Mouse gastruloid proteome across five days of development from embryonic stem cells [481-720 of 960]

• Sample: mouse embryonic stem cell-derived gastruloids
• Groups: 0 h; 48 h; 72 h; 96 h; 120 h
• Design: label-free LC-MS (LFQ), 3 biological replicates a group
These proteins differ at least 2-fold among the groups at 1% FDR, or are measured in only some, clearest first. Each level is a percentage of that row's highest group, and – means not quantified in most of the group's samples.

| Gene | 0 h | 48 h | 72 h | 96 h | 120 h |
| --- | --- | --- | --- | --- | --- |
| Slc7a7 | 34 | 100 | 77 | 50 | – |
| Sdc4 | – | 100 | 37 | – | – |
| Cxadr | 39 | 52 | 76 | 86 | 100 |
| Irf2bpl | 100 | 53 | 48 | 58 | 23 |
| Pmm2 | 39 | 80 | 86 | 100 | 78 |
| Tsr2 | 36 | 59 | 71 | 100 | 83 |
| Acsl1 | 100 | 79 | 56 | 51 | 45 |
| Jup | 100 | 65 | 86 | 48 | 35 |
| Slc12a7 | 100 | 49 | 45 | 52 | 62 |
| Cul4b | 100 | 71 | 64 | 58 | 50 |
| Morc3 | 94 | 100 | 74 | 51 | 49 |
| Znf655 | 100 | 52 | 68 | 42 | 39 |
| Rexo2 | 67 | 100 | 64 | 53 | 38 |
| Bin2 | 100 | 44 | 41 | 35 | – |
| Six4 | 38 | 100 | 55 | 37 | 50 |
| Elp4 | 47 | 59 | 82 | 100 | 100 |
| Nt5c3b | 95 | 50 | 44 | 68 | 100 |
| Ifitm3 | 47 | 100 | 39 | 39 | 30 |
| Qki | 91 | 46 | 58 | 72 | 100 |
| Igf2bp2 | 100 | 70 | 47 | 47 | 64 |
| Epha4 | 100 | 36 | – | 50 | 71 |
| Phc2 | – | – | 29 | 58 | 100 |
| Hexim1 | 78 | 100 | 59 | 49 | 37 |
| Pycr1 | 100 | 42 | – | 39 | 69 |
| Pfn2 | 34 | – | 42 | 61 | 100 |
| Gap43 | – | 30 | 62 | 67 | 100 |
| Tpm2 | 40 | 65 | 100 | 94 | 68 |
| Man2a1 | 36 | 34 | 54 | 85 | 100 |
| Arih2 | 100 | 62 | 46 | 43 | 57 |
| Incenp | 100 | 69 | 52 | 39 | 48 |
| Jade1 | 100 | 64 | 56 | 40 | 39 |
| Ptrhd1 | 37 | 86 | 83 | 100 | 64 |
| Kdm3b | 78 | 43 | 66 | 75 | 100 |
| Tsen34 | 43 | 58 | 78 | 91 | 100 |
| Cbx1 | 80 | 100 | 82 | 61 | 43 |
| Sec11a | 47 | 70 | 73 | 100 | 96 |
| Sall2 | – | 100 | 63 | 41 | 44 |
| Naprt | 100 | 40 | 56 | 93 | 80 |
| Morf4l1 | 48 | 100 | 81 | 88 | 75 |
| Suv39h1 | – | 41 | 54 | 60 | 100 |
| Ostf1 | 95 | 100 | 71 | 60 | 40 |
| Brd1 | 89 | 41 | 57 | 77 | 100 |
| Igtp | – | 100 | 28 | 33 | – |
| Golga4 | 100 | 60 | 35 | 27 | 48 |
| Gaa | 100 | 42 | 55 | 51 | 59 |
| Ldhb | 100 | 53 | 54 | 58 | 43 |
| Agtrap | 100 | 57 | 36 | – | – |
| Enox1 | 64 | 100 | 33 | – | – |
| Timm17a | 38 | 100 | 90 | 58 | 54 |
| Ptrh2 | 50 | 84 | 100 | 97 | 93 |
| Dnaja1 | 45 | 100 | 76 | 63 | 64 |
| Nid2 | 84 | 43 | 47 | 58 | 100 |
| Esco2 | 100 | 91 | 58 | 43 | 50 |
| Phaf1 | 100 | 62 | 52 | 48 | 41 |
| Tmt1a | 71 | 100 | 60 | 47 | 29 |
| Mea1 | 36 | 100 | 58 | 66 | 86 |
| Hgh1 | 39 | 82 | 100 | 100 | 80 |
| Acat2 | 49 | 60 | 59 | 93 | 100 |
| Tpd52 | 100 | 77 | 56 | 55 | 47 |
| Gab1 | 75 | 100 | 84 | 65 | 46 |
| Epb41l5 | 44 | 55 | 61 | 75 | 100 |
| Cnn2 | 100 | 57 | 58 | 50 | 37 |
| Vasp | 100 | 78 | 67 | 63 | 45 |
| Aagab | 41 | 97 | 100 | 83 | 51 |
| Epha2 | 37 | 42 | 58 | 100 | 47 |
| Nsd2 | – | – | 45 | 70 | 100 |
| Alpl | 67 | 36 | 72 | 94 | 100 |
| Dcakd | 48 | 100 | 91 | 86 | 85 |
| Ror2 | – | – | 32 | 79 | 100 |
| Sars1 | 100 | 49 | 64 | 68 | 62 |
| Gbp1 | – | 100 | 59 | 64 | 36 |
| Selenbp2/Selenbp1 | 100 | – | – | – | 38 |
| Ckap2 | 82 | 100 | 54 | 41 | 49 |
| Mdp1 | 65 | 36 | 62 | 100 | 98 |
| Rhpn2 | 39 | 88 | 75 | 64 | 100 |
| Gm45808 | 41 | 89 | 89 | 93 | 100 |
| Ilk | 71 | 40 | 63 | 79 | 100 |
| Itga3 | 74 | 100 | 43 | 36 | – |
| Hk2 | 100 | 61 | 49 | 58 | 63 |
| Hexb | 100 | 55 | 75 | 64 | 49 |
| Map2k2 | 44 | 83 | 74 | 99 | 100 |
| Rex2 | 100 | 46 | 36 | – | – |
| Sde2 | 100 | 71 | 73 | 52 | 38 |
| Dnajb6 | 55 | 100 | 59 | 43 | 47 |
| Patz1 | 51 | 38 | 66 | 72 | 100 |
| Vrk2 | 49 | – | 40 | 58 | 100 |
| Marcksl1 | 65 | 47 | 56 | 78 | 100 |
| Decr2 | 100 | 54 | 48 | 58 | 43 |
| Degs1 | 61 | 100 | 71 | 54 | 34 |
| Hdhd2 | 100 | 60 | 46 | 67 | 71 |
| Yeats2 | 38 | 50 | 59 | 90 | 100 |
| Man2c1 | 80 | 35 | 46 | 76 | 100 |
| Inppl1 | 44 | 62 | 82 | 98 | 100 |
| Pald1 | 100 | 74 | 96 | 71 | 50 |
| Gtse1 | 69 | 100 | 63 | 54 | 45 |
| Tcea1 | 89 | 100 | 65 | 49 | 54 |
| Tram1 | 52 | 41 | 72 | 100 | 69 |
| Smarcc2 | 42 | 52 | 54 | 76 | 100 |
| Tfap4 | 36 | 93 | 78 | 79 | 100 |
| S100a11 | 100 | 35 | 31 | 88 | 69 |
| Pom121 | 47 | 42 | 82 | 100 | 74 |
| Ehd1 | 100 | 99 | 71 | 59 | 47 |
| Tfe3 | 55 | 100 | 73 | 47 | 37 |
| Tefm | 100 | 76 | 52 | 41 | 39 |
| Tia1 | 32 | 39 | 72 | 100 | 82 |
| Igfbp2 | 93 | 100 | 66 | 37 | 38 |
| Alg2 | 48 | 47 | 56 | 63 | 100 |
| Gnl2 | 50 | 100 | 96 | 75 | 69 |
| Dpysl4 | – | – | 27 | 43 | 100 |
| Selenof | 37 | 77 | 83 | 100 | 90 |
| Knop1 | 100 | 34 | 69 | 66 | 63 |
| Stat1 | 69 | 46 | 39 | 77 | 100 |
| Papss1 | 40 | 35 | – | 54 | 100 |
| Plekha5 | 44 | 68 | 100 | 85 | 74 |
| Bag3 | 60 | 100 | 76 | 57 | 47 |
| Dctn3 | 43 | 58 | 71 | 97 | 100 |
| Pimreg | 55 | – | 41 | 51 | 100 |
| Mthfd2 | 100 | 76 | 73 | 71 | 47 |
| Wdr76 | 100 | 55 | 48 | 42 | 49 |
| Epha1 | – | 33 | 100 | 72 | 51 |
| Coasy | 82 | 45 | 82 | 95 | 100 |
| Ubr7 | 76 | 50 | 96 | 100 | 75 |
| Brms1 | 70 | 29 | 73 | 71 | 100 |
| Gpx7 | 52 | 44 | 60 | 78 | 100 |
| Plcb3 | 100 | 51 | 50 | 41 | 40 |
| Slc6a6 | 100 | 53 | 32 | 37 | – |
| Paip1 | 51 | 42 | 70 | 75 | 100 |
| Dhdh | 36 | 65 | 100 | 86 | 95 |
| Cnot6 | – | 36 | 38 | 46 | 100 |
| Dnajc8 | 100 | 93 | 67 | 56 | 46 |
| Rbmx | – | – | 37 | 94 | 100 |
| Sgo2a | 100 | – | – | 25 | – |
| Strbp | 46 | 50 | 67 | 100 | 87 |
| Ckap4 | 100 | 53 | 47 | 59 | 67 |
| Crlf3 | 100 | 88 | 63 | 47 | 51 |
| Cdc34 | 50 | 100 | 90 | 97 | 89 |
| Nisch | 46 | 63 | 95 | 96 | 100 |
| Ptms | 84 | 53 | 43 | 71 | 100 |
| Lgals3 | 100 | 78 | 37 | – | – |
| Cdc20 | 50 | 100 | 74 | 53 | 46 |
| Prmt7 | 100 | 50 | 52 | 57 | 62 |
| Cisd1 | 100 | 71 | 50 | 50 | 47 |
| Add3 | 39 | – | 47 | 62 | 100 |
| Blvra | 100 | 58 | 45 | 47 | 45 |
| Zc3hav1 | 100 | – | – | 24 | 36 |
| Tbc1d13 | 100 | 73 | 57 | 56 | 47 |
| Jmjd6 | 49 | 100 | 81 | 64 | 63 |
| Parva | – | – | 33 | 59 | 100 |
| Smad5 | – | 34 | 57 | 99 | 100 |
| Baz2a | 100 | 52 | 57 | 47 | 45 |
| Akap12 | 100 | 84 | 84 | 58 | 41 |
| Fpgs | 100 | 91 | 70 | 46 | 48 |
| Tcaf1 | – | – | 37 | 73 | 100 |
| Hdhd5 | 100 | 48 | 36 | 38 | 41 |
| Mtcl1 | 52 | 79 | 100 | 70 | 43 |
| Cbr4 | 100 | 43 | 54 | 55 | 94 |
| Galnt7 | – | 40 | 50 | 78 | 100 |
| Nav2 | – | 100 | 43 | – | – |
| Uck2 | 87 | 100 | 61 | 54 | 49 |
| Lancl2 | 49 | 60 | 77 | 89 | 100 |
| Eefsec | 100 | 47 | 57 | 80 | 86 |
| Arpc1a | 48 | 65 | 75 | 100 | 96 |
| Tigar | 100 | 71 | 55 | 53 | 44 |
| Echdc2 | 99 | 41 | 58 | 100 | 73 |
| Lima1 | 100 | 56 | 59 | 41 | 37 |
| Psrc1 | 48 | 65 | 85 | 100 | 77 |
| Gstm5 | 43 | 59 | 65 | 66 | 100 |
| Hsd17b11 | 73 | 100 | 96 | 75 | 45 |
| Arxes2/Arxes1 | 42 | 52 | 58 | 100 | 79 |
| Pdk1 | 100 | 96 | 65 | 46 | 71 |
| Aarsd1 | 80 | 49 | 71 | 100 | 89 |
| Lmnb2 | 100 | 58 | 48 | 55 | 65 |
| Fdxr | 100 | 53 | 47 | 48 | 62 |
| Dgcr8 | 35 | 76 | 83 | 100 | 80 |
| Yrdc | 82 | 100 | 74 | 57 | 44 |
| Wnk3 | 100 | 76 | 42 | 38 | 41 |
| Ina | 62 | 100 | 72 | 63 | 36 |
| Dhrs13 | 51 | 47 | 73 | 88 | 100 |
| Znhit3 | 44 | 100 | 81 | 65 | 62 |
| H1-5 | 100 | 50 | 79 | 96 | 95 |
| Gusb | 45 | 60 | 99 | 100 | 97 |
| Rtn3 | 67 | 48 | 69 | 100 | 94 |
| Eml2 | 100 | 49 | 53 | 36 | 42 |
| Hmg20a | 60 | 40 | 56 | 75 | 100 |
| Ctsl | 80 | 43 | 100 | 58 | 50 |
| Nt5c2 | 44 | 94 | 100 | 87 | 87 |
| Rex1bd | 86 | 100 | 72 | 47 | 37 |
| Tmed4 | – | 33 | 43 | 79 | 100 |
| Nek9 | 52 | 42 | 52 | 74 | 100 |
| Carhsp1 | 42 | 87 | 99 | 97 | 100 |
| Ldb1 | 45 | 72 | 84 | 98 | 100 |
| Arpc3 | 41 | 89 | 100 | 91 | 89 |
| Txndc9 | 39 | 84 | 100 | 80 | 69 |
| Plekhf2 | 100 | 58 | 67 | 71 | 48 |
| Acp2 | – | 35 | 58 | 100 | 89 |
| Msmo1 | 100 | 53 | 47 | 49 | 70 |
| Hsd17b7 | 41 | 44 | 44 | 68 | 100 |
| Dpy30 | 78 | 100 | 68 | 55 | 46 |
| Cript | 35 | 95 | 100 | 83 | 65 |
| Tubgcp2 | 64 | 50 | 66 | 85 | 100 |
| Cpne1 | 88 | 41 | 60 | 85 | 100 |
| Dock6 | 100 | 94 | 50 | 50 | 75 |
| Prpf38b | 100 | 41 | 72 | 77 | 87 |
| Epdr1 | 41 | 58 | 73 | 100 | 73 |
| Ndufaf7 | 100 | 55 | 66 | 49 | 42 |
| Hexa | 100 | 40 | 90 | 53 | 60 |
| Ccdc117 | 100 | 78 | 51 | 54 | 43 |
| Ulk1 | 100 | – | 36 | 48 | 46 |
| Lsm14b | 53 | 100 | 61 | 60 | 42 |
| Brwd1 | 100 | 38 | 33 | 42 | 35 |
| Slc7a5 | 100 | 60 | 59 | 59 | 39 |
| Hspa13 | 41 | 54 | 68 | 100 | 91 |
| Arln | 54 | 100 | 57 | 46 | 36 |
| Pgls | 49 | 47 | 53 | 86 | 100 |
| Taf7 | 68 | 100 | 78 | 55 | 46 |
| Stag1 | 100 | 38 | 42 | 40 | 53 |
| Stim1 | – | 76 | 100 | 62 | 36 |
| Rap2c | 54 | 44 | 62 | 94 | 100 |
| Pgap1 | 41 | 65 | 90 | 100 | 69 |
| Cpne3 | 100 | 48 | 44 | 48 | 58 |
| Tbc1d17 | 49 | 58 | 91 | 100 | 99 |
| Phpt1 | 47 | 47 | 67 | 86 | 100 |
| Znf687 | 40 | 54 | 91 | 100 | 80 |
| Frem2 | – | – | 36 | 83 | 100 |
| Commd2 | 43 | 45 | 53 | 76 | 100 |
| Mkrn1 | 100 | 81 | 61 | 54 | 32 |
| Prkci | 100 | 95 | 69 | 49 | 52 |
| Rpl29 | 100 | 45 | 80 | 96 | 81 |
| Scpep1 | 100 | 51 | 46 | 36 | 43 |
| Dhrs1 | 100 | 47 | 68 | 80 | 92 |
| Mlf2 | 73 | 100 | 89 | 60 | 38 |
| Trim32 | 46 | 49 | 52 | 95 | 100 |
| Cadm1 | 46 | 57 | 50 | 62 | 100 |
| Coa3 | 46 | 90 | 83 | 94 | 100 |
| Tlk1 | 45 | 100 | 81 | 86 | 76 |
| Ubqln2 | 43 | 70 | 71 | 91 | 100 |
| Hus1 | 100 | 71 | 37 | 47 | 45 |
| Ctps2 | 49 | 56 | 72 | 93 | 100 |
| Gne | 57 | 47 | 51 | 69 | 100 |
| Mettl1 | 45 | 73 | 90 | 83 | 100 |